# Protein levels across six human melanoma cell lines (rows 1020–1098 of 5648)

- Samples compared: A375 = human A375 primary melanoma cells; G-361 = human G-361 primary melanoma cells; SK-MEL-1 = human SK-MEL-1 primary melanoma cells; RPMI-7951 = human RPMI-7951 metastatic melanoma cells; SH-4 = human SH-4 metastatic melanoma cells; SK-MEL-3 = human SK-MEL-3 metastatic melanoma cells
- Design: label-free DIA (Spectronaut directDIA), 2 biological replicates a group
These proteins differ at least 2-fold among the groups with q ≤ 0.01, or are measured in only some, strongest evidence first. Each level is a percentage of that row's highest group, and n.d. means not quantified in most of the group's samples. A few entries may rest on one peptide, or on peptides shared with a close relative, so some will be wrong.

- Myelin proteolipid protein (PLP1) [A375 = 9, G-361 = 32, SK-MEL-1 = 16, RPMI-7951 = 6, SH-4 = 17, SK-MEL-3 = 100]
- Retinaldehyde-binding protein 1 (RLBP1) [A375 = 24, G-361 = 17, SK-MEL-1 = 78, RPMI-7951 = 8, SH-4 = 100, SK-MEL-3 = 6]
- Homeobox protein SIX4 (SIX4) [A375 = 100, G-361 = 36, SK-MEL-1 = 20, RPMI-7951 = 83, SH-4 = 69, SK-MEL-3 = 14]
- Cell growth-regulating nucleolar protein (LYAR) [A375 = 100, G-361 = 50, SK-MEL-1 = 91, RPMI-7951 = 58, SH-4 = 41, SK-MEL-3 = 19]
- NAD(P)H dehydrogenase [quinone] 1 (NQO1) [A375 = 18, G-361 = 57, SK-MEL-1 = 48, RPMI-7951 = 100, SH-4 = 25, SK-MEL-3 = 75]
- Intermembrane lipid transfer protein VPS13C (VPS13C) [A375 = 68, G-361 = 17, SK-MEL-1 = 20, RPMI-7951 = 11, SH-4 = 100, SK-MEL-3 = 14]
- Carbamoyl-phosphate synthase [ammonia], mitochondrial (CPS1) [A375 = 69, G-361 = 65, SK-MEL-1 = 16, RPMI-7951 = 100, SH-4 = 81, SK-MEL-3 = 55]
- EH domain-containing protein 4 (EHD4) [A375 = 20, G-361 = 23, SK-MEL-1 = 47, RPMI-7951 = 100, SH-4 = 20, SK-MEL-3 = 22]
- Kelch domain-containing protein 10 (KLHDC10) [A375 = 6, G-361 = 49, SK-MEL-1 = 55, RPMI-7951 = 16, SH-4 = 43, SK-MEL-3 = 100]
- Mannose-6-phosphate isomerase (MPI) [A375 = 100, G-361 = 64, SK-MEL-1 = 18, RPMI-7951 = 46, SH-4 = 42, SK-MEL-3 = 32]
- DDB1- and CUL4-associated factor 16 (DCAF16) [A375 = 35, G-361 = 12, SK-MEL-1 = 100, RPMI-7951 = 17, SH-4 = 14, SK-MEL-3 = 9]
- Uveal autoantigen with coiled-coil domains and ankyrin repeats (UACA) [A375 = 31, G-361 = 18, SK-MEL-1 = 15, RPMI-7951 = 100, SH-4 = 30, SK-MEL-3 = 18]
- Protein FAM210A (FAM210A) [A375 = 26, G-361 = 51, SK-MEL-1 = 100, RPMI-7951 = 17, SH-4 = 100, SK-MEL-3 = 53]
- Gasdermin-E (GSDME) [A375 = 19, G-361 = 96, SK-MEL-1 = 40, RPMI-7951 = 36, SH-4 = 21, SK-MEL-3 = 100]
- TBC1 domain family member 16 (TBC1D16) [A375 = 13, G-361 = 71, SK-MEL-1 = 36, RPMI-7951 = 10, SH-4 = 30, SK-MEL-3 = 100]
- SH3 domain-binding protein 5-like (SH3BP5L) [A375 = 100, G-361 = 9, SK-MEL-1 = 27, RPMI-7951 = 55, SH-4 = 28, SK-MEL-3 = 38]
- Cytoplasmic protein NCK2 (NCK2) [A375 = 19, G-361 = 58, SK-MEL-1 = 81, RPMI-7951 = 30, SH-4 = 100, SK-MEL-3 = 43]
- G protein-coupled receptor kinase 6 (GRK6) [A375 = 14, G-361 = 10, SK-MEL-1 = 100, RPMI-7951 = 19, SH-4 = 30, SK-MEL-3 = 9]
- TBC1 domain family member 14 (TBC1D14) [A375 = 12, G-361 = 8, SK-MEL-1 = 100, RPMI-7951 = 3, SH-4 = 31, SK-MEL-3 = 6]
- Sperm-associated antigen 5 (SPAG5) [A375 = 16, G-361 = 23, SK-MEL-1 = 100, RPMI-7951 = 26, SH-4 = 38, SK-MEL-3 = 38]
- GTP-binding nuclear protein Ran (RAN) [A375 = 27, G-361 = 25, SK-MEL-1 = 100, RPMI-7951 = 19, SH-4 = 26, SK-MEL-3 = 24]
- Melanoma-associated antigen D2 (MAGED2) [A375 = 33, G-361 = 100, SK-MEL-1 = 47, RPMI-7951 = 59, SH-4 = 31, SK-MEL-3 = 19]
- Cdc42 effector protein 5 (CDC42EP5) [A375 = 77, G-361 = 33, SK-MEL-1 = 13, RPMI-7951 = 100, SH-4 = 13, SK-MEL-3 = 27]
- Protein mono-ADP-ribosyltransferase PARP9 (PARP9) [A375 = 33, G-361 = 16, SK-MEL-1 = 24, RPMI-7951 = 31, SH-4 = 91, SK-MEL-3 = 100]
- BTB/POZ domain-containing protein KCTD2 (KCTD2) [A375 = 13, G-361 = 29, SK-MEL-1 = 59, RPMI-7951 = 28, SH-4 = 57, SK-MEL-3 = 100]
- Sorting nexin-30 (SNX30) [A375 = 60, G-361 = 100, SK-MEL-1 = 71, RPMI-7951 = 17, SH-4 = 76, SK-MEL-3 = 78]
- Sodium-dependent neutral amino acid transporter SLC6A17 (SLC6A17) [A375 = n.d., G-361 = 29, SK-MEL-1 = 100, RPMI-7951 = n.d., SH-4 = 38, SK-MEL-3 = 7]
- DNA replication licensing factor MCM5 (MCM5) [A375 = 32, G-361 = 20, SK-MEL-1 = 100, RPMI-7951 = 75, SH-4 = 78, SK-MEL-3 = 41]
- Cdc42 effector protein 2 (CDC42EP2) [A375 = 40, G-361 = 17, SK-MEL-1 = n.d., RPMI-7951 = 100, SH-4 = 8, SK-MEL-3 = 20]
- Protein VAC14 homolog (VAC14) [A375 = 69, G-361 = 100, SK-MEL-1 = 83, RPMI-7951 = 49, SH-4 = 51, SK-MEL-3 = 17]
- Protein ECT2 (ECT2) [A375 = 15, G-361 = 25, SK-MEL-1 = 62, RPMI-7951 = 41, SH-4 = 100, SK-MEL-3 = 48]
- Elongation factor Ts, mitochondrial (TSFM) [A375 = 23, G-361 = 22, SK-MEL-1 = 100, RPMI-7951 = 17, SH-4 = 18, SK-MEL-3 = 32]
- Mediator of DNA damage checkpoint protein 1 (MDC1) [A375 = 14, G-361 = 19, SK-MEL-1 = 88, RPMI-7951 = 100, SH-4 = 62, SK-MEL-3 = 22]
- Interferon-induced protein 44-like (IFI44L) [A375 = 6, G-361 = 11, SK-MEL-1 = n.d., RPMI-7951 = 15, SH-4 = 11, SK-MEL-3 = 100]
- Aminoacylase-1 (ACY1) [A375 = 100, G-361 = 61, SK-MEL-1 = 14, RPMI-7951 = 15, SH-4 = 43, SK-MEL-3 = 37]
- Unconventional myosin-VI (MYO6) [A375 = 50, G-361 = 57, SK-MEL-1 = 100, RPMI-7951 = 34, SH-4 = 20, SK-MEL-3 = 19]
- Homer protein homolog 1 (HOMER1) [A375 = 100, G-361 = 47, SK-MEL-1 = 82, RPMI-7951 = 17, SH-4 = 81, SK-MEL-3 = 52]
- Ectodysplasin-A receptor-associated adapter protein (EDARADD) [A375 = 5, G-361 = 7, SK-MEL-1 = 100, RPMI-7951 = n.d., SH-4 = n.d., SK-MEL-3 = 8]
- Interleukin-1 receptor-associated kinase 3 (IRAK3) [A375 = n.d., G-361 = 5, SK-MEL-1 = 7, RPMI-7951 = 100, SH-4 = n.d., SK-MEL-3 = n.d.]
- Dihydropyrimidinase-related protein 4 (DPYSL4) [A375 = n.d., G-361 = 85, SK-MEL-1 = 80, RPMI-7951 = 8, SH-4 = 14, SK-MEL-3 = 100]
- NAD(P)H-hydrate epimerase (NAXE) [A375 = 100, G-361 = 97, SK-MEL-1 = 60, RPMI-7951 = 19, SH-4 = 78, SK-MEL-3 = 52]
- Cystathionine gamma-lyase (CTH) [A375 = 77, G-361 = 93, SK-MEL-1 = 17, RPMI-7951 = 100, SH-4 = 27, SK-MEL-3 = 53]
- Periostin (POSTN) [A375 = n.d., G-361 = n.d., SK-MEL-1 = n.d., RPMI-7951 = 100, SH-4 = n.d., SK-MEL-3 = 4]
- Protein phosphatase 1 regulatory subunit 12B (PPP1R12B) [A375 = 35, G-361 = 9, SK-MEL-1 = 12, RPMI-7951 = 54, SH-4 = 100, SK-MEL-3 = 53]
- Atypical kinase COQ8A, mitochondrial (COQ8A) [A375 = 100, G-361 = 17, SK-MEL-1 = 22, RPMI-7951 = 18, SH-4 = 31, SK-MEL-3 = 51]
- Protein FAM83D (FAM83D) [A375 = 14, G-361 = 24, SK-MEL-1 = 53, RPMI-7951 = 59, SH-4 = 100, SK-MEL-3 = 84]
- Peroxisomal membrane protein PEX16 (PEX16) [A375 = 96, G-361 = 100, SK-MEL-1 = 53, RPMI-7951 = 16, SH-4 = 36, SK-MEL-3 = 43]
- Aspartate aminotransferase, cytoplasmic (GOT1) [A375 = 42, G-361 = 32, SK-MEL-1 = 100, RPMI-7951 = 21, SH-4 = 42, SK-MEL-3 = 24]
- Neurobeachin-like protein 2 (NBEAL2) [A375 = 54, G-361 = 66, SK-MEL-1 = 10, RPMI-7951 = 27, SH-4 = 100, SK-MEL-3 = 18]
- CMP-N-acetylneuraminate-beta-galactosamide-alpha-2,3-sialyltransferase 4 (ST3GAL4) [A375 = 17, G-361 = 26, SK-MEL-1 = 19, RPMI-7951 = 14, SH-4 = 100, SK-MEL-3 = 61]
- Protein CLN8 (CLN8) [A375 = 7, G-361 = 14, SK-MEL-1 = 13, RPMI-7951 = 26, SH-4 = 12, SK-MEL-3 = 100]
- Transgelin-2 (TAGLN2) [A375 = 74, G-361 = 28, SK-MEL-1 = 13, RPMI-7951 = 100, SH-4 = 35, SK-MEL-3 = 36]
- Fatty acid synthase (FASN) [A375 = 35, G-361 = 34, SK-MEL-1 = 89, RPMI-7951 = 21, SH-4 = 100, SK-MEL-3 = 71]
- Programmed cell death 1 ligand 1 (CD274) [A375 = 15, G-361 = 8, SK-MEL-1 = 21, RPMI-7951 = 100, SH-4 = 36, SK-MEL-3 = 7]
- Sideroflexin-2 (SFXN2) [A375 = 25, G-361 = 45, SK-MEL-1 = 100, RPMI-7951 = 24, SH-4 = 45, SK-MEL-3 = 11]
- ATPase family gene 2 protein homolog B (AFG2B) [A375 = 100, G-361 = 59, SK-MEL-1 = 47, RPMI-7951 = 73, SH-4 = 56, SK-MEL-3 = 18]
- Membrane protein BRI3 (BRI3) [A375 = 7, G-361 = 58, SK-MEL-1 = 42, RPMI-7951 = 18, SH-4 = 53, SK-MEL-3 = 100]
- CD81 antigen (CD81) [A375 = 11, G-361 = 15, SK-MEL-1 = 53, RPMI-7951 = 99, SH-4 = 100, SK-MEL-3 = 68]
- Carboxy-terminal domain RNA polymerase II polypeptide A small phosphatase 1 (CTDSP1) [A375 = 14, G-361 = 35, SK-MEL-1 = 38, RPMI-7951 = 100, SH-4 = 53, SK-MEL-3 = 30]
- Post-GPI attachment to proteins factor 6 (PGAP6) [A375 = 9, G-361 = 69, SK-MEL-1 = 100, RPMI-7951 = 11, SH-4 = 37, SK-MEL-3 = 94]
- Phosphatidylinositol 4-kinase alpha (PI4KA) [A375 = 17, G-361 = 31, SK-MEL-1 = 34, RPMI-7951 = 29, SH-4 = 100, SK-MEL-3 = 28]
- La-related protein 6 (LARP6) [A375 = 61, G-361 = 17, SK-MEL-1 = 27, RPMI-7951 = 100, SH-4 = 10, SK-MEL-3 = 19]
- Solute carrier family 12 member 9 (SLC12A9) [A375 = 12, G-361 = 14, SK-MEL-1 = 13, RPMI-7951 = 100, SH-4 = 35, SK-MEL-3 = 39]
- Migration and invasion enhancer 1 (MIEN1) [A375 = 41, G-361 = 53, SK-MEL-1 = 100, RPMI-7951 = 19, SH-4 = 60, SK-MEL-3 = 49]
- Tyrosinase (TYR) [A375 = 12, G-361 = 13, SK-MEL-1 = 45, RPMI-7951 = 4, SH-4 = 100, SK-MEL-3 = 51]
- HLA class I histocompatibility antigen, A alpha chain (HLA-A) [A375 = 16, G-361 = 33, SK-MEL-1 = 16, RPMI-7951 = 100, SH-4 = 42, SK-MEL-3 = 62]
- Biliverdin reductase A (BLVRA) [A375 = 16, G-361 = 35, SK-MEL-1 = 100, RPMI-7951 = 16, SH-4 = 21, SK-MEL-3 = 37]
- Synaptotagmin-11 (SYT11) [A375 = 10, G-361 = 100, SK-MEL-1 = 85, RPMI-7951 = 24, SH-4 = n.d., SK-MEL-3 = 12]
- Kinesin-like protein KIF11 (KIF11) [A375 = 37, G-361 = 17, SK-MEL-1 = 75, RPMI-7951 = 52, SH-4 = 100, SK-MEL-3 = 28]
- Ubiquitin carboxyl-terminal hydrolase 35 (USP35) [A375 = 28, G-361 = 100, SK-MEL-1 = 11, RPMI-7951 = 24, SH-4 = 12, SK-MEL-3 = 31]
- E3 ubiquitin-protein ligase RNF170 (RNF170) [A375 = 7, G-361 = 34, SK-MEL-1 = 41, RPMI-7951 = 24, SH-4 = 100, SK-MEL-3 = 57]
- sn-1-specific diacylglycerol lipase ABHD11 (ABHD11) [A375 = 19, G-361 = 41, SK-MEL-1 = 29, RPMI-7951 = 20, SH-4 = 55, SK-MEL-3 = 100]
- 5-cytosine rRNA methyltransferase NSUN4 (NSUN4) [A375 = 100, G-361 = 59, SK-MEL-1 = 17, RPMI-7951 = 48, SH-4 = 73, SK-MEL-3 = 88]
- NFU1 iron-sulfur cluster scaffold homolog, mitochondrial (NFU1) [A375 = 15, G-361 = 66, SK-MEL-1 = 52, RPMI-7951 = 41, SH-4 = 100, SK-MEL-3 = 67]
- Proteasome adapter and scaffold protein ECM29 (ECPAS) [A375 = 100, G-361 = 62, SK-MEL-1 = 32, RPMI-7951 = 53, SH-4 = 45, SK-MEL-3 = 19]
- Leukotriene A-4 hydrolase (LTA4H) [A375 = 71, G-361 = 100, SK-MEL-1 = 20, RPMI-7951 = 33, SH-4 = 34, SK-MEL-3 = 53]
- Activator of basal transcription 1 (ABT1) [A375 = 11, G-361 = 21, SK-MEL-1 = 12, RPMI-7951 = 100, SH-4 = 18, SK-MEL-3 = 27]
- Aminopeptidase N (ANPEP) [A375 = 43, G-361 = 20, SK-MEL-1 = 7, RPMI-7951 = 100, SH-4 = 3, SK-MEL-3 = 2]
- Ataxin-1 (ATXN1) [A375 = 29, G-361 = 25, SK-MEL-1 = 47, RPMI-7951 = 100, SH-4 = 19, SK-MEL-3 = 14]